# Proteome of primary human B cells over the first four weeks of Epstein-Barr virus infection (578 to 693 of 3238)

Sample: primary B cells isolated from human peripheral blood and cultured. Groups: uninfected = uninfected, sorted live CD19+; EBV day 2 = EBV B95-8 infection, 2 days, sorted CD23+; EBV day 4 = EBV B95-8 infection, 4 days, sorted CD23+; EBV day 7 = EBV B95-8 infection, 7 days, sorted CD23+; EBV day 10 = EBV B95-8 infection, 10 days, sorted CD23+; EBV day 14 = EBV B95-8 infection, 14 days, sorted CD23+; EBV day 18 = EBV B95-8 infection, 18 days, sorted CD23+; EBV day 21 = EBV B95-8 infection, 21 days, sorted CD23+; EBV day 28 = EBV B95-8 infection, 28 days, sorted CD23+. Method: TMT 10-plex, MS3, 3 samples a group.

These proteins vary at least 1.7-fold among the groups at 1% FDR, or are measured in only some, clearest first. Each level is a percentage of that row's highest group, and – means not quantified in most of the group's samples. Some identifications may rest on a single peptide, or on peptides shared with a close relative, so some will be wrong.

| gene name | accession | description | uninfected | EBV day 2 | EBV day 4 | EBV day 7 | EBV day 10 | EBV day 14 | EBV day 18 | EBV day 21 | EBV day 28 |
| --- | --- | --- | --- | --- | --- | --- | --- | --- | --- | --- | --- |
| KIAA0513 | O60268 | Uncharacterized protein KIAA0513 | 26 | 11 | 22 | 45 | 66 | 76 | 100 | 94 | 82 |
| FDFT1 | P37268 | Squalene synthase | 22 | 100 | 90 | 81 | 66 | 57 | 39 | 47 | 55 |
| SNX2 | O60749 | Sorting nexin-2 | 100 | 63 | 46 | 45 | 40 | 35 | 36 | 32 | 32 |
| SCD | O00767 | Stearoyl-CoA desaturase | 6 | 49 | 99 | 95 | 76 | 100 | 60 | 57 | 59 |
| H2AX | P16104 | Histone H2AX | 100 | 63 | 30 | 31 | 31 | 29 | 33 | 30 | 33 |
| POLE | Q07864 | DNA polymerase epsilon catalytic subunit A | 22 | 33 | 100 | 94 | 75 | 66 | 63 | 78 | 66 |
| SP3 | Q02447 | Transcription factor Sp3 | 100 | 64 | 37 | 35 | 36 | 35 | 38 | 36 | 36 |
| STXBP4 | Q6ZWJ1 | Syntaxin-binding protein 4 | 20 | 70 | 95 | 94 | 89 | 84 | 78 | 100 | 100 |
| KNTC1 | P50748 | Kinetochore-associated protein 1 | 22 | 27 | 100 | 93 | 84 | 81 | 82 | 85 | 86 |
| ITPKB | P27987 | Inositol-trisphosphate 3-kinase B | 100 | 63 | 38 | 32 | 30 | 27 | 29 | 26 | 33 |
| SPART | Q8N0X7 | Spartin | 77 | 100 | 64 | 44 | 29 | 25 | 20 | 25 | 21 |
| TOR1AIP1 | Q5JTV8 | Torsin-1A-interacting protein 1 | 100 | 55 | 30 | 30 | 35 | 37 | 39 | 37 | 39 |
| FAHD2B | Q6P2I3 | Oxaloacetate tautomerase FAHD2B, mitochondrial | 44 | 31 | 56 | 79 | 86 | 90 | 100 | 91 | 87 |
| STAG1 | Q8WVM7 | Cohesin subunit SA-1 | 100 | 59 | 39 | 37 | 38 | 38 | 40 | 39 | 41 |
| CRELD2 | Q6UXH1 | Protein disulfide isomerase CRELD2 | 21 | 28 | 34 | 51 | 67 | 85 | 100 | 91 | 99 |
| MINPP1 | Q9UNW1 | Multiple inositol polyphosphate phosphatase 1 | 25 | 45 | 70 | 79 | 89 | 92 | 95 | 100 | 98 |
| PHF20 | Q9BVI0 | PHD finger protein 20 | 100 | 84 | 47 | 39 | 38 | 35 | 33 | 34 | 37 |
| PECAM1 | P16284 | Platelet endothelial cell adhesion molecule | 100 | 45 | 25 | 24 | 23 | 22 | 23 | 20 | 20 |
| STK17B | O94768 | Serine/threonine-protein kinase 17B | 63 | 100 | 75 | 56 | 51 | 41 | 38 | 37 | 22 |
| SHMT1 | P34896 | Serine hydroxymethyltransferase, cytosolic | 50 | 33 | 78 | 92 | 100 | 90 | 94 | 89 | 80 |
| GSR | P00390 | Glutathione reductase, mitochondrial | 100 | 60 | 37 | 37 | 36 | 35 | 36 | 34 | 32 |
| SPDL1 | Q96EA4 | Protein Spindly | 18 | 35 | 100 | 86 | 66 | 67 | 60 | 78 | 67 |
| CCDC91 | Q7Z6B0 | Coiled-coil domain-containing protein 91 | 100 | 80 | 40 | 35 | 34 | 36 | 36 | 38 | 36 |
| SGO2 | Q562F6 | Shugoshin 2 | 14 | 18 | 94 | 100 | 76 | 82 | 63 | 80 | 62 |
| RNF181 | Q9P0P0 | E3 ubiquitin-protein ligase RNF181 | 21 | 91 | 82 | 82 | 89 | 91 | 90 | 85 | 100 |
| CGGBP1 | Q9UFW8 | CGG triplet repeat-binding protein 1 | 100 | 52 | 34 | 33 | 33 | 31 | 33 | 29 | 33 |
| SPAG1 | Q07617 | Sperm-associated antigen 1 | 32 | 65 | 79 | 72 | 76 | 85 | 80 | 88 | 100 |
| EI24 | O14681 | Etoposide-induced protein 2.4 homolog | 31 | 31 | 68 | 91 | 100 | 91 | 90 | 90 | 99 |
| IGHD | P01880 | Immunoglobulin heavy constant delta | 100 | 26 | 34 | 67 | 75 | 86 | 94 | 88 | 66 |
| PFKFB4 | Q16877 | 6-phosphofructo-2-kinase/fructose-2,6-bisphosphatase 4 | 16 | 16 | 60 | 77 | 94 | 100 | 100 | 79 | 70 |
| FMNL1 | O95466 | Formin-like protein 1 | 100 | 68 | 37 | 32 | 32 | 31 | 32 | 32 | 32 |
| SWAP70 | Q9UH65 | Switch-associated protein 70 | 100 | 65 | 53 | 48 | 42 | 40 | 38 | 36 | 36 |
| MIS18A | Q9NYP9 | Protein Mis18-alpha | 20 | 24 | 100 | 69 | 63 | 57 | 54 | 62 | 59 |
| ERGIC3 | Q9Y282 | Endoplasmic reticulum-Golgi intermediate compartment protein 3 | 34 | 41 | 58 | 70 | 85 | 89 | 100 | 98 | 97 |
| TRAF3IP3 | Q9Y228 | TRAF3-interacting JNK-activating modulator | 100 | 61 | 29 | 31 | 33 | 33 | 35 | 32 | 34 |
| MPEG1 | Q2M385 | Macrophage-expressed gene 1 protein | 39 | 100 | 52 | 42 | 33 | 28 | 22 | 21 | 19 |
| BTN3A3 | O00478 | Butyrophilin subfamily 3 member A3 | 100 | 39 | 25 | 27 | 35 | 36 | 43 | 35 | 42 |
| PARP1 | P09874 | Poly [ADP-ribose] polymerase 1 | 100 | 70 | 42 | 38 | 36 | 33 | 35 | 35 | 35 |
| TMCC3 | Q9ULS5 | Transmembrane and coiled-coil domain protein 3 | 42 | 40 | 31 | 38 | 46 | 64 | 80 | 85 | 100 |
| LRRC59 | Q96AG4 | Leucine-rich repeat-containing protein 59 | 32 | 55 | 91 | 90 | 98 | 100 | 98 | 99 | 95 |
| PDIA4 | P13667 | Protein disulfide-isomerase A4 | 31 | 26 | 30 | 46 | 62 | 74 | 100 | 95 | 92 |
| WWC3 | Q9ULE0 | Protein WWC3 | 65 | 100 | 61 | 39 | 29 | 25 | 21 | 19 | 28 |
| AARS1 | P49588 | Alanine--tRNA ligase, cytoplasmic | 36 | 61 | 87 | 85 | 91 | 92 | 100 | 98 | 91 |
| SQLE | Q14534 | Squalene monooxygenase | 23 | 99 | 74 | 87 | 90 | 99 | 88 | 100 | 91 |
| IFT70A | Q86WT1 | Intraflagellar transport protein 70A | 25 | 21 | 70 | 94 | 83 | 100 | 96 | 92 | 75 |
| RCN1 | Q15293 | Reticulocalbin-1 | 28 | 41 | 50 | 63 | 79 | 93 | 100 | 93 | 92 |
| SUV39H2 | Q9H5I1 | Histone-lysine N-methyltransferase SUV39H2 | 21 | 45 | 87 | 100 | 85 | 87 | 90 | 94 | 92 |
| ZNF414 | Q96IQ9 | Zinc finger protein 414 | 100 | 50 | 33 | 35 | 40 | 36 | 40 | 38 | 39 |
| PDIA6 | Q15084 | Protein disulfide-isomerase A6 | 34 | 42 | 47 | 67 | 76 | 83 | 100 | 99 | 97 |
| FNDC3A | Q9Y2H6 | Fibronectin type-III domain-containing protein 3A | 29 | 27 | 40 | 57 | 65 | 84 | 99 | 89 | 100 |
| XAF1 | Q6GPH4 | XIAP-associated factor 1 | 25 | 83 | 100 | 99 | 87 | 75 | 64 | 65 | 57 |
| TMA7 | Q9Y2S6 | Translation machinery-associated protein 7 | 100 | 59 | 28 | 26 | 28 | 27 | 28 | 29 | 30 |
| BCL7A | Q4VC05 | B-cell CLL/lymphoma 7 protein family member A | 100 | 69 | 56 | 52 | 47 | 40 | 35 | 32 | 31 |
| NFKBIB | Q15653 | NF-kappa-B inhibitor beta | 66 | 100 | 53 | 41 | 40 | 39 | 36 | 35 | 30 |
| GATD3 | P0DPI2 | Glutamine amidotransferase-like class 1 domain-containing protein 3, mitochondrial | 100 | 57 | 34 | 32 | 36 | 36 | 38 | 34 | 35 |
| RRBP1 | Q9P2E9 | Ribosome-binding protein 1 | 28 | 26 | 34 | 48 | 60 | 85 | 100 | 92 | 79 |
| GPATCH4 | Q5T3I0 | G patch domain-containing protein 4 | 26 | 100 | 87 | 63 | 49 | 42 | 36 | 44 | 40 |
| FAM169A | Q9Y6X4 | Soluble lamin-associated protein of 75 kDa | 100 | 69 | 28 | 23 | 22 | 22 | 23 | 20 | 19 |
| PNP | P00491 | Purine nucleoside phosphorylase | 100 | 75 | 59 | 47 | 38 | 36 | 40 | 35 | 32 |
| TCEAL5 | Q5H9L2 | Transcription elongation factor A protein-like 5 | 100 | 42 | 21 | 25 | 24 | 26 | 29 | 30 | 32 |
| PAICS | P22234 | Bifunctional phosphoribosylaminoimidazole carboxylase/phosphoribosylaminoimidazole succinocarboxamide synthetase | 32 | 55 | 100 | 93 | 99 | 94 | 89 | 89 | 88 |
| ARV1 | Q9H2C2 | Protein ARV1 | 27 | 42 | 82 | 88 | 89 | 88 | 97 | 100 | 88 |
| CAT | P04040 | Catalase | 100 | 56 | 29 | 31 | 35 | 33 | 35 | 32 | 31 |
| EME1 | Q96AY2 | Structure-specific endonuclease subunit EME1 | 16 | 14 | 72 | 80 | 87 | 77 | 77 | 82 | 100 |
| PSPH | P78330 | Phosphoserine phosphatase | 28 | 26 | 49 | 67 | 72 | 83 | 90 | 92 | 100 |
| ACY3 | Q96HD9 | N-acyl-aromatic-L-amino acid amidohydrolase (carboxylate-forming) | 20 | 15 | 24 | 89 | 100 | 69 | 48 | 44 | 52 |
| KIDINS220 | Q9ULH0 | Kinase D-interacting substrate of 220 kDa | 34 | 71 | 92 | 87 | 86 | 93 | 86 | 98 | 100 |
| ARHGAP17 | Q68EM7 | Rho GTPase-activating protein 17 | 100 | 80 | 56 | 47 | 45 | 43 | 40 | 40 | 41 |
| CENPC | Q03188 | Centromere protein C | 100 | 65 | 35 | 38 | 37 | 35 | 37 | 36 | 35 |
| GPRIN1 | Q7Z2K8 | G protein-regulated inducer of neurite outgrowth 1 | 26 | 42 | 100 | 78 | 69 | 64 | 55 | 57 | 65 |
| GLUD1 | P00367 | Glutamate dehydrogenase 1, mitochondrial | 100 | 58 | 31 | 33 | 33 | 32 | 34 | 33 | 34 |
| TMEM65 | Q6PI78 | Transmembrane protein 65 | 100 | 57 | 47 | 47 | 49 | 42 | 41 | 35 | 27 |
| FCHSD1 | Q86WN1 | F-BAR and double SH3 domains protein 1 | 100 | 57 | 33 | 32 | 31 | 32 | 34 | 34 | 34 |
| PSAT1 | Q9Y617 | Phosphoserine aminotransferase | 17 | 75 | 78 | 66 | 72 | 79 | 86 | 83 | 100 |
| CEBPB | P17676 | CCAAT/enhancer-binding protein beta | 27 | 100 | 26 | 20 | 17 | 21 | 15 | 16 | 16 |
| LPCAT4 | Q643R3 | Lysophospholipid acyltransferase LPCAT4 | 34 | 28 | 67 | 78 | 86 | 91 | 95 | 87 | 100 |
| DOCK6 | Q96HP0 | Dedicator of cytokinesis protein 6 | 19 | 39 | 69 | 93 | 100 | 96 | 81 | 79 | 84 |
| CHKB | Q9Y259 | Choline/ethanolamine kinase | 100 | 57 | 27 | 28 | 31 | 36 | 40 | 37 | 43 |
| SLC44A1 | Q8WWI5 | Choline transporter-like protein 1 | 31 | 18 | 39 | 50 | 62 | 78 | 100 | 87 | 99 |
| REXO2 | Q9Y3B8 | Oligoribonuclease, mitochondrial | 57 | 100 | 76 | 46 | 34 | 24 | 23 | 19 | 20 |
| FLI1 | Q01543 | Friend leukemia integration 1 transcription factor | 100 | 48 | 48 | 49 | 48 | 41 | 41 | 39 | 35 |
| SYTL1 | Q8IYJ3 | Synaptotagmin-like protein 1 | 100 | 59 | 29 | 27 | 31 | 30 | 28 | 23 | 20 |
| NUDT12 | Q9BQG2 | NAD-capped RNA hydrolase NUDT12 | 28 | 39 | 84 | 93 | 100 | 94 | 83 | 87 | 76 |
| HIVEP2 | P31629 | Transcription factor HIVEP2 | 100 | 70 | 49 | 37 | 37 | 34 | 35 | 32 | 37 |
| CKAP4 | Q07065 | Cytoskeleton-associated protein 4 | 45 | 24 | 19 | 35 | 49 | 52 | 67 | 64 | 100 |
| DGUOK | Q16854 | Deoxyguanosine kinase, mitochondrial | 100 | 55 | 31 | 29 | 29 | 30 | 34 | 33 | 30 |
| PSME3 | P61289 | Proteasome activator complex subunit 3 | 29 | 88 | 100 | 84 | 71 | 73 | 68 | 80 | 66 |
| TMEM131L | A2VDJ0 | Transmembrane protein 131-like | 35 | 100 | 86 | 85 | 79 | 87 | 76 | 83 | 81 |
| CDK5 | Q00535 | Cyclin-dependent kinase 5 | 49 | 32 | 66 | 75 | 88 | 88 | 100 | 94 | 98 |
| MTM1 | Q13496 | Myotubularin | 100 | 65 | 46 | 42 | 41 | 36 | 36 | 33 | 31 |
| ABHD14B | Q96IU4 | Putative protein-lysine deacylase ABHD14B | 100 | 57 | 38 | 39 | 39 | 35 | 37 | 32 | 29 |
| ATXN1 | P54253 | Ataxin-1 | 19 | 46 | 53 | 60 | 65 | 71 | 100 | 97 | 96 |
| H2BC26 | Q8N257 | Histone H2B type 3-B | 100 | 47 | 25 | 25 | 26 | 22 | 30 | 25 | 26 |
| LIPE | Q05469 | Hormone-sensitive lipase | 71 | 100 | 65 | 51 | 46 | 37 | 38 | 34 | 34 |
| FUT8 | Q9BYC5 | Alpha-(1,6)-fucosyltransferase | 37 | 27 | 30 | 48 | 60 | 69 | 79 | 76 | 100 |
| DCPS | Q96C86 | m7GpppX diphosphatase | 100 | 58 | 32 | 37 | 43 | 44 | 52 | 47 | 50 |
| HSP90AB1 | P08238 | Heat shock protein HSP 90-beta | 32 | 100 | 98 | 73 | 66 | 63 | 57 | 61 | 64 |
| MPP1 | Q00013 | 55 kDa erythrocyte membrane protein | 36 | 28 | 68 | 100 | 94 | 94 | 81 | 95 | 91 |
| FGD3 | Q5JSP0 | FYVE, RhoGEF and PH domain-containing protein 3 | 100 | 46 | 36 | 37 | 39 | 32 | 37 | 32 | 30 |
| ATP2A3 | Q93084 | Sarcoplasmic/endoplasmic reticulum calcium ATPase 3 | 100 | 59 | 30 | 32 | 34 | 36 | 40 | 39 | 35 |
| STAU2 | Q9NUL3 | Double-stranded RNA-binding protein Staufen homolog 2 | 31 | 39 | 69 | 78 | 91 | 88 | 90 | 87 | 100 |
| HSP90B1 | P14625 | Endoplasmin | 28 | 33 | 30 | 50 | 62 | 73 | 96 | 88 | 100 |
| RUNX1 | Q01196 | Runt-related transcription factor 1 | 100 | 38 | 32 | 39 | 46 | 34 | 34 | 28 | 26 |
| DDB2 | Q92466 | DNA damage-binding protein 2 | 49 | 35 | 86 | 100 | 98 | 88 | 91 | 85 | 93 |
| RRAGC | Q9HB90 | Ras-related GTP-binding protein C | 100 | 64 | 19 | 17 | 18 | 22 | 18 | 21 | 18 |
| SCRN1 | Q12765 | Secernin-1 | 100 | 45 | 27 | 27 | 33 | 30 | 37 | 37 | 46 |
| SLC25A10 | Q9UBX3 | Mitochondrial dicarboxylate carrier | 37 | 33 | 79 | 84 | 94 | 100 | 99 | 97 | 99 |
| SP2 | Q02086 | Transcription factor Sp2 | 100 | 60 | 34 | 32 | 32 | 31 | 34 | 31 | 33 |
| UBE2J1 | Q9Y385 | Ubiquitin-conjugating enzyme E2 J1 | 33 | 26 | 35 | 49 | 73 | 80 | 100 | 93 | 97 |
| KAT8 | Q9H7Z6 | Histone acetyltransferase KAT8 | 100 | 84 | 42 | 36 | 36 | 40 | 37 | 37 | 41 |
| CDKN2C | P42773 | Cyclin-dependent kinase 4 inhibitor C | 25 | 17 | 25 | 35 | 47 | 54 | 70 | 74 | 100 |
| EIF5B | O60841 | Eukaryotic translation initiation factor 5B | 39 | 78 | 100 | 91 | 88 | 85 | 85 | 81 | 78 |
| ZNF24 | P17028 | Zinc finger protein 24 | 87 | 100 | 43 | 38 | 36 | 32 | 33 | 34 | 32 |
| MTDH | Q86UE4 | Protein LYRIC | 41 | 38 | 50 | 63 | 71 | 78 | 100 | 89 | 82 |
| ANKRD17 | O75179 | Ankyrin repeat domain-containing protein 17 | 32 | 80 | 100 | 86 | 80 | 74 | 70 | 78 | 79 |
| MACC1 | Q6ZN28 | Metastasis-associated in colon cancer protein 1 | 28 | 38 | 51 | 64 | 69 | 83 | 73 | 95 | 100 |